## Urine proteome of adults with newly diagnosed Crohn's disease or ulcerative colitis and of healthy controls

Urine was collected from adults newly diagnosed with Crohn's disease or ulcerative colitis before any treatment, and from healthy controls. The proteins were measured by label-free mass spectrometry. Crohn's disease can inflame any part of the gut through the full thickness of the wall, while ulcerative colitis is limited to the lining of the colon and rectum. Urine carries plasma proteins filtered by the kidney together with proteins shed from the urinary tract.

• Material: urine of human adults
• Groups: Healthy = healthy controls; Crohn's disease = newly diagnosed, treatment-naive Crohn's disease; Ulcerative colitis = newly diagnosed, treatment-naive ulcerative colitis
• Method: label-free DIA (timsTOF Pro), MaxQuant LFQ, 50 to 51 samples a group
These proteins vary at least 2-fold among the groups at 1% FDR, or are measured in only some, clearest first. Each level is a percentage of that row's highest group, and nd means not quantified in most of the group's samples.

| Gene name | Healthy | Crohn's disease | Ulcerative colitis |
| --- | --- | --- | --- |
| COMP | 100 | 4 | 2 |
| CD27 | 23 | 85 | 100 |
| CD300E | 14 | 74 | 100 |
| IGKV1-33 | 2 | 2 | 100 |
| IGKV2D-40 | 13 | 32 | 100 |
| LRG1 | 13 | 31 | 100 |
| TWSG1 | 100 | 14 | 25 |
| IGKV3-15 | 19 | 100 | 82 |
| CD300LG | 100 | 29 | 55 |
| NEU1 | 24 | 67 | 100 |
| LYVE1 | 7 | 25 | 100 |
| RNASE1 | 100 | 28 | 69 |
| FBLN2 | 100 | 13 | 20 |
| MYLK | 11 | 100 | 17 |
| ORM1 | 26 | 53 | 100 |
| IGHV3-30-5 | 29 | 100 | 48 |
| SH3BGRL3 | 17 | 40 | 100 |
| LILRA5 | 31 | 100 | 37 |
| C9 | 46 | 100 | 81 |
| PGLYRP1 | 48 | 85 | 100 |
| IGHV1-18 | 31 | 100 | 65 |
| IGKV3-20 | 36 | 68 | 100 |
| SERPINF2 | 100 | 35 | 45 |
| IGKC | 47 | 97 | 100 |
| SERPINA3 | 44 | 78 | 100 |
| VCAM1 | 23 | 36 | 100 |
| S100A8 | 53 | 100 | 22 |
| CNTFR | 100 | 39 | 77 |
| GALNT18 | 100 | 39 | 60 |
| ORM2 | 32 | 45 | 100 |
| CETP | 37 | 34 | 100 |
| CALR | 100 | 33 | 63 |
| ENPEP | 32 | 55 | 100 |
| THBD | 100 | 39 | 48 |
| CHMP4B | 100 | 38 | 33 |
| OAF | 100 | 36 | 86 |
| CP | 48 | 92 | 100 |
| PLA2G15 | 47 | 90 | 100 |
| IGKV1-27 | 43 | 71 | 100 |
| PLG | 45 | 84 | 100 |
| IGHV3-9 | 45 | 100 | 50 |
| LYZ | 100 | 93 | 34 |
| SIAE | 44 | 100 | 98 |
| SIRPB1 | 42 | 79 | 100 |
| PRG2 | 46 | 67 | 100 |
| CD14 | 50 | 47 | 100 |
| HSP90B1 | 100 | 71 | 48 |
| AQP1 | 100 | 41 | 62 |
| ANXA5 | 49 | 100 | 73 |
| AZGP1 | 48 | 57 | 100 |
| VPS4B | 100 | 78 | 43 |
| REG1A | 43 | 62 | 100 |
| EEF1A1 | 100 | 76 | 46 |
| ENDOD1 | 49 | 64 | 100 |

Acute-phase glycoproteins rise stepwise from healthy controls to Crohn's disease to ulcerative colitis: leucine-rich alpha-2-glycoprotein (LRG1, an established marker of IBD activity), both alpha-1-acid glycoproteins, alpha-1-antichymotrypsin and ceruloplasmin. Most immunoglobulin kappa chains and soluble CD27 are also higher in both disease groups, consistent with B- and T-cell activation. Urinary protein levels vary widely between people, so some very large differences, such as cartilage oligomeric matrix protein in controls, may be driven by a few individuals.